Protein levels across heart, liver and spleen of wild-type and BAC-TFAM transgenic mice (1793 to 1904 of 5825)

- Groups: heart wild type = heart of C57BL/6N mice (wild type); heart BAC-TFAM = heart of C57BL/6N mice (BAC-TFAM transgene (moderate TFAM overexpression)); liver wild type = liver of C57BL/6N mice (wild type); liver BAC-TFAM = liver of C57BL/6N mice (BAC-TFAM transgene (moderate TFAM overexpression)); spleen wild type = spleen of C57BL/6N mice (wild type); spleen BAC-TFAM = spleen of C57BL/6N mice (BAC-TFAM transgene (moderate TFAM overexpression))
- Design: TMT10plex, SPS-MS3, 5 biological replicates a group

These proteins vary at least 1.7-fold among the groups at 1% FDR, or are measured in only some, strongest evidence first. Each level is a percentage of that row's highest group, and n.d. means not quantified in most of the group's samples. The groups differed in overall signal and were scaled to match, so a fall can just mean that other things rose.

- Beta-2-glycoprotein 1 (Apoh): heart wild type = 100, heart BAC-TFAM = 88, liver wild type = 81, liver BAC-TFAM = 85, spleen wild type = 14, spleen BAC-TFAM = 11
- Transcriptional repressor p66-beta (Gatad2b): heart wild type = 33, heart BAC-TFAM = 35, liver wild type = 13, liver BAC-TFAM = 12, spleen wild type = 100, spleen BAC-TFAM = 93
- Golgi integral membrane protein 4 (Golim4): heart wild type = 26, heart BAC-TFAM = 30, liver wild type = 100, liver BAC-TFAM = 95, spleen wild type = 12, spleen BAC-TFAM = 12
- Guanylate-binding protein 5 (Gbp5): heart wild type = 8, heart BAC-TFAM = 6, liver wild type = 28, liver BAC-TFAM = 25, spleen wild type = 100, spleen BAC-TFAM = 100
- Ras association domain-containing protein 5 (Rassf5): heart wild type = n.d., heart BAC-TFAM = n.d., liver wild type = 9, liver BAC-TFAM = 9, spleen wild type = 85, spleen BAC-TFAM = 100
- Mitochondrial nicotinamide adenine dinucleotide transporter SLC25A51 (Slc25a51): heart wild type = 67, heart BAC-TFAM = 100, liver wild type = 7, liver BAC-TFAM = 7, spleen wild type = 18, spleen BAC-TFAM = 16
- Pyroglutamyl-peptidase 1 (Pgpep1): heart wild type = 88, heart BAC-TFAM = 100, liver wild type = 7, liver BAC-TFAM = 8, spleen wild type = n.d., spleen BAC-TFAM = n.d.
- Tetratricopeptide repeat protein 7B (Ttc7b): heart wild type = 78, heart BAC-TFAM = 100, liver wild type = 9, liver BAC-TFAM = 10, spleen wild type = 6, spleen BAC-TFAM = 6
- Apoptosis-stimulating of p53 protein 2 (Tp53bp2): heart wild type = 12, heart BAC-TFAM = 12, liver wild type = 100, liver BAC-TFAM = 91, spleen wild type = 22, spleen BAC-TFAM = 23
- Coiled-coil-helix-coiled-coil-helix domain containing 10 (Chchd10): heart wild type = 76, heart BAC-TFAM = 100, liver wild type = 4, liver BAC-TFAM = 4, spleen wild type = n.d., spleen BAC-TFAM = n.d.
- Urocanate hydratase (Uroc1): heart wild type = 4, heart BAC-TFAM = <1, liver wild type = 100, liver BAC-TFAM = 88, spleen wild type = n.d., spleen BAC-TFAM = n.d.
- Polyglutamine-binding protein 1 (Pqbp1): heart wild type = 14, heart BAC-TFAM = 16, liver wild type = 87, liver BAC-TFAM = 80, spleen wild type = 100, spleen BAC-TFAM = 96
- UTP--glucose-1-phosphate uridylyltransferase (Ugp2): heart wild type = 47, heart BAC-TFAM = 52, liver wild type = 85, liver BAC-TFAM = 100, spleen wild type = 11, spleen BAC-TFAM = 12
- Ubiquitin-like protein 7 (Ubl7): heart wild type = 10, heart BAC-TFAM = 8, liver wild type = 100, liver BAC-TFAM = 95, spleen wild type = 66, spleen BAC-TFAM = 65
- Calponin-2 (Cnn2): heart wild type = 53, heart BAC-TFAM = 51, liver wild type = 14, liver BAC-TFAM = 14, spleen wild type = 100, spleen BAC-TFAM = 97
- Importin subunit alpha-3 (Kpna4): heart wild type = 6, heart BAC-TFAM = 9, liver wild type = 90, liver BAC-TFAM = 85, spleen wild type = 100, spleen BAC-TFAM = 98
- Cytoplasmic FMR1-interacting protein 1 (Cyfip1): heart wild type = 6, heart BAC-TFAM = 9, liver wild type = 100, liver BAC-TFAM = 92, spleen wild type = 75, spleen BAC-TFAM = 87
- Cyclin-dependent kinase 11B (Cdk11b): heart wild type = 16, heart BAC-TFAM = 16, liver wild type = 67, liver BAC-TFAM = 62, spleen wild type = 97, spleen BAC-TFAM = 100
- Thioredoxin domain-containing protein 17 (Txndc17): heart wild type = 95, heart BAC-TFAM = 100, liver wild type = 9, liver BAC-TFAM = 7, spleen wild type = 10, spleen BAC-TFAM = 10
- Retinol-binding protein 1 (Rbp1): heart wild type = 94, heart BAC-TFAM = 85, liver wild type = 91, liver BAC-TFAM = 100, spleen wild type = 9, spleen BAC-TFAM = 10
- MAP kinase-interacting serine/threonine-protein kinase 1 (Mknk1): heart wild type = 83, heart BAC-TFAM = 100, liver wild type = 18, liver BAC-TFAM = 19, spleen wild type = 12, spleen BAC-TFAM = 13
- Microtubule-associated protein 1B (Map1b): heart wild type = 100, heart BAC-TFAM = 100, liver wild type = 2, liver BAC-TFAM = 2, spleen wild type = 18, spleen BAC-TFAM = 15
- Immunoglobulin kappa variable 6-15 (Igkv6-15): heart wild type = 7, heart BAC-TFAM = 5, liver wild type = 100, liver BAC-TFAM = 87, spleen wild type = 63, spleen BAC-TFAM = 62
- Syntaxin-7 (Stx7): heart wild type = 43, heart BAC-TFAM = 41, liver wild type = 12, liver BAC-TFAM = 10, spleen wild type = 100, spleen BAC-TFAM = 95
- Ribonucleoprotein PTB-binding 1 (Raver1): heart wild type = 13, heart BAC-TFAM = 14, liver wild type = 21, liver BAC-TFAM = 24, spleen wild type = 91, spleen BAC-TFAM = 100
- Rho GTPase-activating protein 1 (Arhgap1): heart wild type = 23, heart BAC-TFAM = 30, liver wild type = 11, liver BAC-TFAM = 12, spleen wild type = 100, spleen BAC-TFAM = 99
- Transformation/transcription domain-associated protein (Trrap): heart wild type = n.d., heart BAC-TFAM = n.d., liver wild type = 6, liver BAC-TFAM = 5, spleen wild type = 100, spleen BAC-TFAM = 100
- CCN family member 2 (Ccn2): heart wild type = 100, heart BAC-TFAM = 93, liver wild type = n.d., liver BAC-TFAM = n.d., spleen wild type = 8, spleen BAC-TFAM = 8
- Protein sel-1 homolog 1 (Sel1l): heart wild type = 29, heart BAC-TFAM = 31, liver wild type = 94, liver BAC-TFAM = 100, spleen wild type = 13, spleen BAC-TFAM = 11
- Acyl-coenzyme A thioesterase THEM4 (Them4): heart wild type = 88, heart BAC-TFAM = 100, liver wild type = 47, liver BAC-TFAM = 50, spleen wild type = 10, spleen BAC-TFAM = 9
- Methylthioribulose-1-phosphate dehydratase (Apip): heart wild type = 100, heart BAC-TFAM = 98, liver wild type = 13, liver BAC-TFAM = 13, spleen wild type = 44, spleen BAC-TFAM = 42
- Mitochondrial inner membrane m-AAA protease component AFG3L2 (Afg3l2): heart wild type = 100, heart BAC-TFAM = 82, liver wild type = 27, liver BAC-TFAM = 25, spleen wild type = 13, spleen BAC-TFAM = 13
- CDKN1A interacting zinc finger protein 1 (Ciz1): heart wild type = 18, heart BAC-TFAM = 17, liver wild type = 6, liver BAC-TFAM = 6, spleen wild type = 95, spleen BAC-TFAM = 100
- Platelet glycoprotein 4 (Cd36): heart wild type = 98, heart BAC-TFAM = 100, liver wild type = 9, liver BAC-TFAM = 7, spleen wild type = 55, spleen BAC-TFAM = 51
- Beta-parvin (Parvb): heart wild type = 90, heart BAC-TFAM = 100, liver wild type = 8, liver BAC-TFAM = 10, spleen wild type = 11, spleen BAC-TFAM = 13
- Mitochondrial ribosome-associated GTPase 2 (Mtg2): heart wild type = 92, heart BAC-TFAM = 100, liver wild type = n.d., liver BAC-TFAM = n.d., spleen wild type = 9, spleen BAC-TFAM = 8
- F-box only protein 22 (Fbxo22): heart wild type = 8, heart BAC-TFAM = 12, liver wild type = 9, liver BAC-TFAM = 10, spleen wild type = 90, spleen BAC-TFAM = 100
- Lactotransferrin (Ltf): heart wild type = n.d., heart BAC-TFAM = n.d., liver wild type = 3, liver BAC-TFAM = 3, spleen wild type = 100, spleen BAC-TFAM = 99
- Uncharacterized protein C1orf50 homolog (Q5EBG8): heart wild type = 36, heart BAC-TFAM = 39, liver wild type = 100, liver BAC-TFAM = 83, spleen wild type = 10, spleen BAC-TFAM = 10
- Small ribosomal subunit protein uS5m (Mrps5): heart wild type = 100, heart BAC-TFAM = 95, liver wild type = 38, liver BAC-TFAM = 31, spleen wild type = 16, spleen BAC-TFAM = 14
- PH-interacting protein (Phip): heart wild type = 8, heart BAC-TFAM = 7, liver wild type = n.d., liver BAC-TFAM = n.d., spleen wild type = 100, spleen BAC-TFAM = 100
- Serpin H1 (Serpinh1): heart wild type = 100, heart BAC-TFAM = 97, liver wild type = 16, liver BAC-TFAM = 16, spleen wild type = 26, spleen BAC-TFAM = 25
- LYR motif-containing protein 4 (Lyrm4): heart wild type = 97, heart BAC-TFAM = 100, liver wild type = 50, liver BAC-TFAM = 48, spleen wild type = 12, spleen BAC-TFAM = 12
- Adenylosuccinate synthetase isozyme 1 (Adss1): heart wild type = 84, heart BAC-TFAM = 100, liver wild type = 11, liver BAC-TFAM = 13, spleen wild type = 9, spleen BAC-TFAM = 10
- Large ribosomal subunit protein uL10m (Mrpl10): heart wild type = 75, heart BAC-TFAM = 100, liver wild type = 11, liver BAC-TFAM = 11, spleen wild type = 8, spleen BAC-TFAM = 9
- Tropomodulin-3 (Tmod3): heart wild type = 100, heart BAC-TFAM = 96, liver wild type = 15, liver BAC-TFAM = 16, spleen wild type = 42, spleen BAC-TFAM = 40
- Cyclin-G-associated kinase (Gak): heart wild type = 9, heart BAC-TFAM = 6, liver wild type = 100, liver BAC-TFAM = 98, spleen wild type = 64, spleen BAC-TFAM = 62
- Protein RRP5 homolog (Pdcd11): heart wild type = n.d., heart BAC-TFAM = n.d., liver wild type = 12, liver BAC-TFAM = 12, spleen wild type = 85, spleen BAC-TFAM = 100
- NAD-dependent protein lipoamidase sirtuin-4, mitochondrial (Sirt4): heart wild type = 93, heart BAC-TFAM = 100, liver wild type = 9, liver BAC-TFAM = 8, spleen wild type = n.d., spleen BAC-TFAM = n.d.
- Negative elongation factor E (Nelfe): heart wild type = 12, heart BAC-TFAM = 12, liver wild type = 29, liver BAC-TFAM = 30, spleen wild type = 100, spleen BAC-TFAM = 99
- Small ribosomal subunit protein bS16m (Mrps16): heart wild type = 91, heart BAC-TFAM = 100, liver wild type = 61, liver BAC-TFAM = 55, spleen wild type = 12, spleen BAC-TFAM = 13
- ETS-related transcription factor Elf-2 (Elf2): heart wild type = 9, heart BAC-TFAM = 8, liver wild type = n.d., liver BAC-TFAM = n.d., spleen wild type = 100, spleen BAC-TFAM = 100
- Cell division cycle protein 16 homolog (Cdc16): heart wild type = 49, heart BAC-TFAM = 79, liver wild type = 6, liver BAC-TFAM = 9, spleen wild type = 100, spleen BAC-TFAM = 77
- Zinc fingers and homeoboxes protein 3 (Zhx3): heart wild type = 8, heart BAC-TFAM = 9, liver wild type = 100, liver BAC-TFAM = 89, spleen wild type = 14, spleen BAC-TFAM = 15
- GDP-L-fucose synthase (Gfus): heart wild type = 8, heart BAC-TFAM = 7, liver wild type = 100, liver BAC-TFAM = 96, spleen wild type = 88, spleen BAC-TFAM = 88
- Macrophage-capping protein (Capg): heart wild type = 23, heart BAC-TFAM = 21, liver wild type = 13, liver BAC-TFAM = 16, spleen wild type = 100, spleen BAC-TFAM = 90
- Unconventional myosin-IXb (Myo9b): heart wild type = n.d., heart BAC-TFAM = n.d., liver wild type = 8, liver BAC-TFAM = 9, spleen wild type = 100, spleen BAC-TFAM = 100
- E3 ubiquitin-protein ligase Hakai (Cbll1): heart wild type = 4, heart BAC-TFAM = 3, liver wild type = n.d., liver BAC-TFAM = n.d., spleen wild type = 99, spleen BAC-TFAM = 100
- Thiosulfate sulfurtransferase/rhodanese-like domain-containing protein 3 (Tstd3): heart wild type = 100, heart BAC-TFAM = 91, liver wild type = 26, liver BAC-TFAM = 28, spleen wild type = 8, spleen BAC-TFAM = 7
- Probable ATP-dependent RNA helicase DDX23 (Ddx23): heart wild type = 17, heart BAC-TFAM = 18, liver wild type = 69, liver BAC-TFAM = 70, spleen wild type = 96, spleen BAC-TFAM = 100
- Interferon regulatory factor 6 (Irf6): heart wild type = n.d., heart BAC-TFAM = n.d., liver wild type = 100, liver BAC-TFAM = 78, spleen wild type = 5, spleen BAC-TFAM = 7
- Small ribosomal subunit protein uS10m (Mrps10): heart wild type = 80, heart BAC-TFAM = 100, liver wild type = 57, liver BAC-TFAM = 57, spleen wild type = 12, spleen BAC-TFAM = 11
- Ribosomal protein S6 kinase alpha-5 (Rps6ka5): heart wild type = 100, heart BAC-TFAM = 99, liver wild type = 16, liver BAC-TFAM = 19, spleen wild type = 51, spleen BAC-TFAM = 53
- Cell division cycle and apoptosis regulator protein 1 (Ccar1): heart wild type = 14, heart BAC-TFAM = 14, liver wild type = 85, liver BAC-TFAM = 83, spleen wild type = 100, spleen BAC-TFAM = 98
- Chromatin modification-related protein MEAF6 (Meaf6): heart wild type = n.d., heart BAC-TFAM = n.d., liver wild type = 4, liver BAC-TFAM = 3, spleen wild type = 100, spleen BAC-TFAM = 98
- Toll-like receptor 7 (Tlr7): heart wild type = n.d., heart BAC-TFAM = n.d., liver wild type = 100, liver BAC-TFAM = 90, spleen wild type = 7, spleen BAC-TFAM = 6
- Kynurenine 3-monooxygenase (Kmo): heart wild type = n.d., heart BAC-TFAM = n.d., liver wild type = 100, liver BAC-TFAM = 78, spleen wild type = 9, spleen BAC-TFAM = 10
- Zinc finger protein 654 (Znf654): heart wild type = n.d., heart BAC-TFAM = n.d., liver wild type = 100, liver BAC-TFAM = 81, spleen wild type = 7, spleen BAC-TFAM = 9
- Mitochondrial Rho GTPase 2 (Rhot2): heart wild type = 93, heart BAC-TFAM = 100, liver wild type = 12, liver BAC-TFAM = 14, spleen wild type = 10, spleen BAC-TFAM = 10
- eIF5-mimic protein 2 (Bzw1): heart wild type = 12, heart BAC-TFAM = 13, liver wild type = 91, liver BAC-TFAM = 100, spleen wild type = 17, spleen BAC-TFAM = 19
- Small ribosomal subunit protein mS31 (Mrps31): heart wild type = 80, heart BAC-TFAM = 100, liver wild type = 33, liver BAC-TFAM = 27, spleen wild type = 12, spleen BAC-TFAM = 12
- Negative elongation factor B (Nelfb): heart wild type = 13, heart BAC-TFAM = 11, liver wild type = 11, liver BAC-TFAM = 11, spleen wild type = 82, spleen BAC-TFAM = 100
- Galactosylgalactosylxylosylprotein 3-beta-glucuronosyltransferase 3 (B3gat3): heart wild type = 100, heart BAC-TFAM = 95, liver wild type = 76, liver BAC-TFAM = 60, spleen wild type = 12, spleen BAC-TFAM = 13
- aldose reductase (Akr1b10): heart wild type = 76, heart BAC-TFAM = 100, liver wild type = 6, liver BAC-TFAM = 8, spleen wild type = 14, spleen BAC-TFAM = 15
- Small ribosomal subunit protein bS6m (Mrps6): heart wild type = 80, heart BAC-TFAM = 100, liver wild type = 61, liver BAC-TFAM = 74, spleen wild type = 7, spleen BAC-TFAM = 8
- Protein WWC2 (Wwc2): heart wild type = 98, heart BAC-TFAM = 100, liver wild type = 91, liver BAC-TFAM = 89, spleen wild type = 17, spleen BAC-TFAM = 22
- Heat shock factor-binding protein 1 (Hsbp1): heart wild type = 100, heart BAC-TFAM = 95, liver wild type = 67, liver BAC-TFAM = 63, spleen wild type = 4, spleen BAC-TFAM = 6
- Macrophage mannose receptor 1 (Mrc1): heart wild type = 10, heart BAC-TFAM = 8, liver wild type = 48, liver BAC-TFAM = 65, spleen wild type = 100, spleen BAC-TFAM = 96
- Glycerol-3-phosphate acyltransferase 4 (Gpat4): heart wild type = n.d., heart BAC-TFAM = n.d., liver wild type = 100, liver BAC-TFAM = 94, spleen wild type = 8, spleen BAC-TFAM = 7
- 2-iminobutanoate/2-iminopropanoate deaminase (Rida): heart wild type = 8, heart BAC-TFAM = 7, liver wild type = 100, liver BAC-TFAM = 94, spleen wild type = 10, spleen BAC-TFAM = 9
- Retinoblastoma-like protein 2 (Rbl2): heart wild type = n.d., heart BAC-TFAM = n.d., liver wild type = 11, liver BAC-TFAM = 11, spleen wild type = 87, spleen BAC-TFAM = 100
- Aldehyde dehydrogenase 1A1 (Aldh1a1): heart wild type = 10, heart BAC-TFAM = 10, liver wild type = 100, liver BAC-TFAM = 92, spleen wild type = 13, spleen BAC-TFAM = 13
- Fucose mutarotase (Fuom): heart wild type = n.d., heart BAC-TFAM = n.d., liver wild type = 70, liver BAC-TFAM = 100, spleen wild type = 6, spleen BAC-TFAM = 7
- Dedicator of cytokinesis protein 5 (Dock5): heart wild type = 56, heart BAC-TFAM = 57, liver wild type = 8, liver BAC-TFAM = 8, spleen wild type = 93, spleen BAC-TFAM = 100
- AT-rich interactive domain-containing protein 1A (Arid1a): heart wild type = 19, heart BAC-TFAM = 17, liver wild type = 20, liver BAC-TFAM = 21, spleen wild type = 100, spleen BAC-TFAM = 96
- Nuclear protein localization protein 4 homolog (Nploc4): heart wild type = 100, heart BAC-TFAM = 99, liver wild type = 52, liver BAC-TFAM = 51, spleen wild type = 16, spleen BAC-TFAM = 16
- E3 ubiquitin-protein ligase Itchy (Itch): heart wild type = 15, heart BAC-TFAM = 15, liver wild type = 100, liver BAC-TFAM = 99, spleen wild type = 78, spleen BAC-TFAM = 79
- EH domain-containing protein 1 (Ehd1): heart wild type = 93, heart BAC-TFAM = 100, liver wild type = 16, liver BAC-TFAM = 16, spleen wild type = 36, spleen BAC-TFAM = 40
- RNA polymerase-associated protein LEO1 (Leo1): heart wild type = 15, heart BAC-TFAM = 18, liver wild type = 99, liver BAC-TFAM = 100, spleen wild type = 84, spleen BAC-TFAM = 99
- Zinc finger CCCH domain-containing protein 18 (Zc3h18): heart wild type = 15, heart BAC-TFAM = 13, liver wild type = 40, liver BAC-TFAM = 41, spleen wild type = 100, spleen BAC-TFAM = 91
- Splicing regulator SDE2 (Sde2): heart wild type = n.d., heart BAC-TFAM = n.d., liver wild type = 8, liver BAC-TFAM = 9, spleen wild type = 100, spleen BAC-TFAM = 82
- Eosinophil cationic protein 2 (Ear2): heart wild type = n.d., heart BAC-TFAM = n.d., liver wild type = 3, liver BAC-TFAM = 4, spleen wild type = 63, spleen BAC-TFAM = 100
- Small ribosomal subunit protein eS8 (Rps8): heart wild type = 94, heart BAC-TFAM = 96, liver wild type = 100, liver BAC-TFAM = 92, spleen wild type = 18, spleen BAC-TFAM = 19
- ABI family member 3 binding protein (Abi3bp): heart wild type = 100, heart BAC-TFAM = 84, liver wild type = n.d., liver BAC-TFAM = n.d., spleen wild type = 10, spleen BAC-TFAM = 10
- 5-oxoprolinase (Oplah): heart wild type = 58, heart BAC-TFAM = 69, liver wild type = 92, liver BAC-TFAM = 100, spleen wild type = 11, spleen BAC-TFAM = 12
- 6-phosphofructo-2-kinase/fructose-2,6-bisphosphatase 1 (Pfkfb1): heart wild type = 31, heart BAC-TFAM = 28, liver wild type = 100, liver BAC-TFAM = 86, spleen wild type = 10, spleen BAC-TFAM = 9
- Mitochondrial peptide methionine sulfoxide reductase (Msra): heart wild type = 71, heart BAC-TFAM = 68, liver wild type = 100, liver BAC-TFAM = 93, spleen wild type = 13, spleen BAC-TFAM = 15
- Large ribosomal subunit protein P1 (Rplp1): heart wild type = 12, heart BAC-TFAM = 12, liver wild type = 100, liver BAC-TFAM = 93, spleen wild type = 48, spleen BAC-TFAM = 47
- Translation initiation factor eIF2B subunit epsilon (Eif2b5): heart wild type = 16, heart BAC-TFAM = 18, liver wild type = 96, liver BAC-TFAM = 100, spleen wild type = 6, spleen BAC-TFAM = 7
- E3 ubiquitin-protein ligase LRSAM1 (Lrsam1): heart wild type = 66, heart BAC-TFAM = 70, liver wild type = 100, liver BAC-TFAM = 100, spleen wild type = 18, spleen BAC-TFAM = 16
- Required for excision 1-B domain-containing protein (Rex1bd): heart wild type = 11, heart BAC-TFAM = 8, liver wild type = 100, liver BAC-TFAM = 93, spleen wild type = 24, spleen BAC-TFAM = 22
- Mitochondrial import inner membrane translocase subunit Tim10 B (Timm10b): heart wild type = 100, heart BAC-TFAM = 82, liver wild type = 19, liver BAC-TFAM = 17, spleen wild type = 9, spleen BAC-TFAM = 8
- Lysine-specific demethylase 3B (Kdm3b): heart wild type = 15, heart BAC-TFAM = 15, liver wild type = 37, liver BAC-TFAM = 43, spleen wild type = 99, spleen BAC-TFAM = 100
- Peptidyl-prolyl cis-trans isomerase E (Ppie): heart wild type = 14, heart BAC-TFAM = 14, liver wild type = 31, liver BAC-TFAM = 31, spleen wild type = 100, spleen BAC-TFAM = 100
- Parkinson disease protein 7 homolog (Park7): heart wild type = 100, heart BAC-TFAM = 91, liver wild type = 47, liver BAC-TFAM = 41, spleen wild type = 18, spleen BAC-TFAM = 17
- Small ribosomal subunit protein eS26 (Rps26): heart wild type = 11, heart BAC-TFAM = 11, liver wild type = 74, liver BAC-TFAM = 77, spleen wild type = 80, spleen BAC-TFAM = 100
- Receptor expression-enhancing protein 5 (Reep5): heart wild type = 92, heart BAC-TFAM = 100, liver wild type = 12, liver BAC-TFAM = 13, spleen wild type = 22, spleen BAC-TFAM = 21
- Collagen alpha-2(IV) chain (Col4a2): heart wild type = 100, heart BAC-TFAM = 90, liver wild type = 12, liver BAC-TFAM = 11, spleen wild type = 39, spleen BAC-TFAM = 40
- WD repeat-containing protein 7 (Wdr7): heart wild type = 22, heart BAC-TFAM = 18, liver wild type = 14, liver BAC-TFAM = 12, spleen wild type = 82, spleen BAC-TFAM = 100
- Interferon alpha/beta receptor 2 (Ifnar2): heart wild type = 13, heart BAC-TFAM = 16, liver wild type = 8, liver BAC-TFAM = 8, spleen wild type = 92, spleen BAC-TFAM = 100
- Tensin-1 (Tns1): heart wild type = 97, heart BAC-TFAM = 100, liver wild type = 20, liver BAC-TFAM = 19, spleen wild type = 30, spleen BAC-TFAM = 31
- Coiled-coil domain-containing protein 85C (Ccdc85c): heart wild type = 100, heart BAC-TFAM = 87, liver wild type = 69, liver BAC-TFAM = 76, spleen wild type = 13, spleen BAC-TFAM = 11